## Phosphorylation sites in human OVCAR-8 ovarian cancer cells after 1 h and 24 h of brigatinib

Human OVCAR-8 ovarian cancer cells were left untreated or given 2.5 µM brigatinib for 1 or 24 hours. Brigatinib is a kinase inhibitor built against ALK that also blocks EGFR, ROS1 and other kinases. Phosphopeptides were enriched from the digested lysates, both with iron-IMAC for serine and threonine sites and with anti-phosphotyrosine beads, and quantified with isobaric tags.

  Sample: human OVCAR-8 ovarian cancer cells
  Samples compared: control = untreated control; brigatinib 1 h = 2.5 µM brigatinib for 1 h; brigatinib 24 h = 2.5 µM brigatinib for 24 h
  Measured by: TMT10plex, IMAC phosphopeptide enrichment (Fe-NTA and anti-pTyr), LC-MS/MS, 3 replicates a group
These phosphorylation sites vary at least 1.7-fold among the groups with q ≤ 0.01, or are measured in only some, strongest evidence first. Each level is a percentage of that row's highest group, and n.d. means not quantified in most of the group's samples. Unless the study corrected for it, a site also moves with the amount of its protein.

| gene name | site | accession | control | brigatinib 1 h | brigatinib 24 h |
| --- | --- | --- | --- | --- | --- |
| ATXN1L | S615 | P0C7T5 | 100 | 15 | 9 |
| UBR4 | S1760 | Q5T4S7 | 100 | 32 | 4 |
| CAMK2G | S384 | Q13555 | 100 | 23 | 8 |
| ZC3H13 | S1025 | Q5T200 | 13 | 35 | 100 |
| UBR5 | S327 | O95071 | 100 | 18 | 14 |
| GAB1 | S683 | Q13480 | 100 | 22 | 15 |
| ADAM17 | T822 | P78536 | 100 | 14 | 18 |
| AHNAK | S135 | Q09666 | 100 | 20 | 28 |
| UBR4 | T360 and/or T376 | Q5T4S7 | 100 | 90 | 13 |
| ZC3H13 | S1014 | Q5T200 | 16 | 45 | 100 |
| AP3D1 | S9 | O14617 | 100 | 16 | 19 |
| EHBP1 | S649 | Q8NDI1 | 100 | 23 | 18 |
| AKAP12 | S1587 | Q02952 | 100 | 29 | 13 |
| ZC3H13 | S1017 | Q5T200 | 18 | 48 | 100 |
| SH3BP2 | S427 | P78314 | 100 | 26 | 18 |
| PROSER2 | S34 | Q86WR7 | 100 | 42 | 20 |
| SH3PXD2B | S675 | A1X283 | 100 | 21 | 20 |
| HEATR1 | S1190 | Q9H583 | 100 | 24 | 22 |
| KIF1B | S1645 | O60333 | 100 | 30 | 23 |
| SRRM1 | S10 | Q8IYB3 | 100 | 22 | 69 |
| ABCF1 | S166 | Q8NE71 | 100 | 27 | 24 |
| REPS1 | S709 | Q96D71 | 100 | 23 | 17 |
| PALLD | S893 | Q8WX93 | 100 | 34 | 24 |
| CKAP2L | S503 | Q8IYA6 | 100 | 22 | 19 |
| TPD52 | S176 | P55327 | 100 | 20 | 24 |
| HMBOX1 | S152 | Q6NT76 | 100 | 37 | 24 |
| ETV3 | S29 | P41162 | 100 | 27 | 38 |
| WBP4 | S277 | O75554 | 100 | 24 | 36 |
| TNKS1BP1 | S221 | Q9C0C2 | 100 | 34 | 20 |
| KNSTRN | S171 | Q9Y448 | 100 | 31 | 25 |
| LUZP1 | T938 | Q86V48 | 100 | 31 | 29 |
| DLC1 | S523 | Q96QB1 | 100 | 92 | 31 |
| RSF1 | S392 | Q96T23 | 100 | 35 | 28 |
| PPP3CB | S478 | P16298 | 100 | 37 | 24 |
| EHBP1 | S1058 | Q8NDI1 | 100 | 45 | 31 |
| CLK4 | S151 | Q9HAZ1 | 30 | 34 | 100 |
| ETS1 | S288 | P14921 | 100 | 39 | 25 |
| ACIN1 | S815 | Q9UKV3 | 100 | 27 | 43 |
| CAMK2D | T331 | Q13557 | 100 | 23 | 26 |
| PPP1R3E | S33 | Q9H7J1 | 100 | 33 | 28 |
| SERBP1 | S338 | Q8NC51 | 100 | 37 | 31 |
| CLK1 | S140 | P49759 | 32 | 36 | 100 |
| PTK2B | Y580 | Q14289 | 30 | 56 | 100 |
| PTPN12 | T454 | Q05209 | 100 | 39 | 25 |
| BOD1L1 | T733 | Q8NFC6 | 100 | 34 | 47 |
| UBAP2 | T259 | Q5T6F2 | 100 | 32 | 33 |
| ALKBH5 | S371 | Q6P6C2 | 100 | 34 | 44 |
| PHF2 | S853 | O75151 | 100 | 31 | 38 |
| CEP55 | S21 | Q53EZ4 | 100 | 35 | 28 |
| PLEKHH3 | S76 | Q7Z736 | 100 | 37 | 35 |
| HSPA5 | T518 | P11021 | 27 | 48 | 100 |
| SVIL | S707 | O95425 | 100 | 37 | 28 |
| PEA15 | S116 | Q15121 | 100 | 29 | 31 |
| PTK2 | T575 | Q05397 | 33 | 100 | 93 |
| EPHA2 | S915 | P29317 | 100 | 91 | 33 |
| OXR1 | S202 | Q8N573 | 100 | 34 | 40 |
| DENND1A | S538 | Q8TEH3 | 100 | 50 | 35 |
| UBAP2 | T260 | Q5T6F2 | 100 | 37 | 34 |
| SAFB2 | S613 | Q14151 | 56 | 36 | 100 |
| TRIO | S2662 | O75962 | 100 | 46 | 34 |
| EIF4B | S497 | P23588 | 100 | 39 | 36 |
| RPS21 | S65 | P63220 | 100 | 44 | 36 |
| MRTFB | S66 | Q9ULH7 | 100 | 31 | 31 |
| MYH10 | T1960 | P35580 | 100 | 38 | 41 |
| ITPRID2 | S644 | P28290 | 100 | 46 | 34 |
| CARMIL1 | S880 | Q5VZK9 | 100 | 32 | 32 |
| ETS1 | T38 | P14921 | 100 | 43 | 35 |
| PSMC4 | S355 | P43686 | 100 | 41 | 29 |
| PTK2 | Y570 | Q05397 | 100 | 94 | 36 |
| EDC4 | S871 | Q6P2E9 | 100 | 42 | 30 |
| LUZP1 | S1023 | Q86V48 | 100 | 41 | 37 |
| KIAA1143 | S146 | Q96AT1 | 100 | 38 | 41 |
| THRAP3 | S575 | Q9Y2W1 | 100 | 36 | 33 |
| WASL | Y256 | O00401 | 100 | 37 | 42 |
| CAMK2D | S333 | Q13557 | 100 | 38 | 31 |
| MLH1 | S388 | P40692 | 100 | 39 | 44 |
| SNX29 | S268 | Q8TEQ0 | 100 | 41 | 39 |
| PRPF6 | S143 | O94906 | 100 | 37 | 46 |
| TNK2 | Y827 | Q07912 | 100 | 40 | 43 |
| DLC1 | S535 | Q96QB1 | 100 | 91 | 41 |
| GPSM1 | S492 | Q86YR5 | 100 | 35 | 44 |
| OSBPL3 | S34 | Q9H4L5 | 100 | 48 | 40 |
| ZC3H18 | S532 | Q86VM9 | 100 | 42 | 76 |
| TMEM201 | T440 | Q5SNT2 | 100 | 62 | 35 |
| ANLN | S658 | Q9NQW6 | 100 | 35 | 34 |
| GRAMD2B | S71 | Q96HH9 | 100 | 57 | 39 |
| FOSL1 | T267 | P15407 | 100 | 72 | 43 |
| DLC1 | S526 | Q96QB1 | 100 | 90 | 43 |
| RBMX2 | S314 | Q9Y388 | 100 | 34 | 50 |
| SHROOM3 | T434 and/or S443 | Q8TF72 | 40 | 70 | 100 |
| TBC1D4 | S569 | O60343 | 100 | 48 | 42 |
| CDK12 | S359 | Q9NYV4 | 40 | 100 | 66 |
| PTK2 | Y861 | Q05397 | 39 | 100 | 84 |
| MYH10 | S1952 | P35580 | 100 | 43 | 47 |
| LRRFIP1 | S66 | Q32MZ4 | 100 | 84 | 43 |
| GPSM1 | T503 | Q86YR5 | 100 | 44 | 56 |
| NELFE | S165 | P18615 | 100 | 42 | 46 |
| BZW1 | S391 | Q7L1Q6 | 100 | 47 | 40 |
| NEDD9 | Y629 | Q14511 | 100 | 49 | 43 |
| KIDINS220 | S882 and/or T890 | Q9ULH0 | 100 | 64 | 39 |
| GRAMD1B | S292 and/or S298 | Q3KR37 | 100 | 45 | 37 |
| MTFR1 | S290 | Q15390 | 100 | 57 | 39 |
| CAVIN1 | S237 | Q6NZI2 | 100 | 42 | 48 |
| CLK3 | S132 and/or S133 | P49761 | 43 | 39 | 100 |
| DNAJC9 | S109 | Q8WXX5 | 100 | 39 | 45 |
| ALKBH5 | S379 | Q6P6C2 | 100 | 41 | 42 |
| AJUBA | S136 | Q96IF1 | 38 | 39 | 100 |
| LMO7 | S246 | Q8WWI1 | 100 | 50 | 47 |
| TPD52L1 | S149 | Q16890 | 100 | 45 | 44 |
| SRSF7 | S227 | Q16629 | 39 | 100 | 59 |
| AJUBA | S137 | Q96IF1 | 39 | 44 | 100 |
| AHNAK | S5110 | Q09666 | 100 | 50 | 45 |
| INA | S469 | Q16352 | 100 | 46 | 51 |
| SFSWAP | S868 | Q12872 | 45 | 100 | 74 |
| LIMA1 | S369 | Q9UHB6 | 100 | 47 | 50 |
| NHERF1 | S269 | O14745 | 100 | 56 | 47 |
| PDS5B | S1176 | Q9NTI5 | 100 | 89 | 44 |
| MICAL3 | S984 | Q7RTP6 | 100 | 42 | 43 |
| ANLN | S661 | Q9NQW6 | 100 | 44 | 42 |
| MARCKS | S101 | P29966 | 100 | 84 | 41 |
| UBE4B | S105 | O95155 | 100 | 48 | 43 |
| CTNND1 | S320 | O60716 | 100 | 46 | 49 |
| CHERP | S806 | Q8IWX8 | 42 | 95 | 100 |
| MAPK3 | Y204 | P27361 | 100 | 47 | 57 |
| LUC7L | S332 | Q9NQ29 | 100 | 44 | 59 |
| SLC9A1 | S703 | P19634 | 100 | 57 | 42 |
| INPP5J | S886 | Q15735 | 42 | 54 | 100 |
| BCAR1 | T326 | P56945 | 43 | 91 | 100 |
| EPHA2 | T898 | P29317 | 100 | 95 | 45 |
| PROSER2 | S212 | Q86WR7 | 100 | 61 | 48 |
| VPS13C | S737 | Q709C8 | 100 | 50 | 53 |
| USP8 | S641 | P40818 | 100 | 53 | 43 |
| ACIN1 | S384 | Q9UKV3 | 100 | 100 | 49 |
| SLU7 | S513 and/or S515 | O95391 | 46 | 52 | 100 |
| RGS14 | S288 | O43566 | 100 | 89 | 45 |
| GIT2 | S415 | Q14161 | 100 | 46 | 47 |
| HSPA4L | S579 | O95757 | 100 | 59 | 51 |
| NAA80 | T7 | Q93015 | 52 | 50 | 100 |
| SRRM2 | S510 | Q9UQ35 | 48 | 97 | 100 |
| EVL | S331 | Q9UI08 | 100 | 51 | 46 |
| LIMA1 | S371 and/or S373 | Q9UHB6 | 100 | 55 | 52 |
| SRRM2 | S1419 | Q9UQ35 | 47 | 49 | 100 |
| RMI2 | S20 | Q96E14 | 48 | 55 | 100 |
| ZBTB38 | S244 | Q8NAP3 | 50 | 66 | 100 |
| INPP5J | S888 | Q15735 | 50 | 56 | 100 |
| PPFIA1 | S668 | Q13136 | 100 | 55 | 51 |
| TACC2 | T2373 | O95359 | 100 | 49 | 55 |
| SRRM2 | S1424 | Q9UQ35 | 49 | 50 | 100 |
| HOMER3 | S256 | Q9NSC5 | 100 | 57 | 51 |
| ITPRID2 | S665 | P28290 | 100 | 63 | 47 |
| CLK4 | S136 | Q9HAZ1 | 48 | 49 | 100 |
| LYSMD3 | S53 and/or T54 | Q7Z3D4 | 100 | 52 | 66 |
| GIT2 | S421 | Q14161 | 100 | 53 | 50 |
| MPRIP | S619 | Q6WCQ1 | 100 | 73 | 53 |
| RBL1 | T385 | P28749 | 100 | 62 | 49 |
| SRRM1 | T727 | Q8IYB3 | 49 | 100 | 60 |
| PHACTR4 | S283 | Q8IZ21 | 52 | 70 | 100 |
| AFDN | S239 | P55196 | 100 | 51 | 49 |
| AFDN | S240 | P55196 | 100 | 52 | 49 |
| FARP1 | S878 | Q9Y4F1 | 100 | 65 | 53 |
| BCAR1 | Y327 | P56945 | 51 | 81 | 100 |
| ATRX | S677 | P46100 | 50 | 53 | 100 |
| PCNX3 | S246 | Q9H6A9 | 100 | 57 | 53 |
| ORC1 | S311 | Q13415 | 52 | 66 | 100 |
| RAB2A | Y3 | P61019 | 100 | 51 | 64 |
| FOSL1 | S265 | P15407 | 100 | 74 | 53 |
| CLK3 | S135 | P49761 | 51 | 58 | 100 |
| FOS | S133 | P01100 | 100 | 87 | 55 |
| RTN3 | S246 | O95197 | 100 | 57 | 57 |
| ERBIN | S1286 | Q96RT1 | 100 | 54 | 52 |
| MAP1A | S2664 | P78559 | 55 | 60 | 100 |
| BCAR3 | Y117 | O75815 | 51 | 100 | 76 |
| TTC4 | S267 | O95801 | 100 | 72 | 50 |
| CRK | Y136 | P46108 | 100 | 52 | 52 |
| NHERF2 | S280 | Q15599 | 91 | 100 | 51 |
| TSC2 | S1420 | P49815 | 100 | 65 | 53 |
| TRIO | S1723 | O75962 | 100 | 67 | 55 |
| FOSL1 | S191 | P15407 | 100 | 92 | 57 |
| NEDD9 | Y345 | Q14511 | 54 | 98 | 100 |
| ZDHHC5 | S409 | Q9C0B5 | 100 | 61 | 57 |
| PPP1R15A | S143 | O75807 | 100 | 83 | 53 |
| PCYT1A | S331 | P49585 | 53 | 100 | 74 |
| AKAP11 | S133 | Q9UKA4 | 100 | 87 | 54 |
| PDS5B | Y1187 | Q9NTI5 | 100 | 89 | 55 |
| BCAR3 | S83 | O75815 | 100 | 72 | 54 |
| SRRM2 | S726 and/or S728 | Q9UQ35 | 55 | 66 | 100 |
| SEC16A | Y1339 | O15027 | 100 | 60 | 57 |
| HNRNPF | S104 | P52597 | 100 | 96 | 57 |
| MLLT6 | S220 | P55198 | 56 | 100 | 94 |
| H2AC20 | S123 | Q16777 | 54 | 64 | 100 |
| ZC3H13 | S1230 and/or S1232 | Q5T200 | 78 | 54 | 100 |
| GAB1 | S419 | Q13480 | 100 | 57 | 57 |
| KIF1B | S1057 | O60333 | 100 | 55 | 59 |
| LRRFIP1 | S68 | Q32MZ4 | 100 | 88 | 57 |
| ARHGAP5 | S1195 | Q13017 | 100 | 68 | 56 |
| TSC2 | S1341 | P49815 | 56 | 99 | 100 |
| FAM83H | S785 | Q6ZRV2 | 100 | 79 | 57 |
| DLGAP4 | S611 | Q9Y2H0 | 100 | 70 | 57 |
| AHNAK | S5749 | Q09666 | 100 | 70 | 57 |

Most changing sites fall sharply within 1 h and stay low at 24 h, among them GAB1 S683, ADAM17 T822, CAMK2G S384, SH3PXD2B S675, UBR4 S1760 and UBR5 S327; this pattern fits a fast shutdown of growth-factor kinase signalling. A smaller set peaks at 24 h, including several ZC3H13 sites, HSPA5 T518 and CLK4 S136. Site levels are not corrected for changes in the parent protein, so late shifts may partly reflect protein abundance.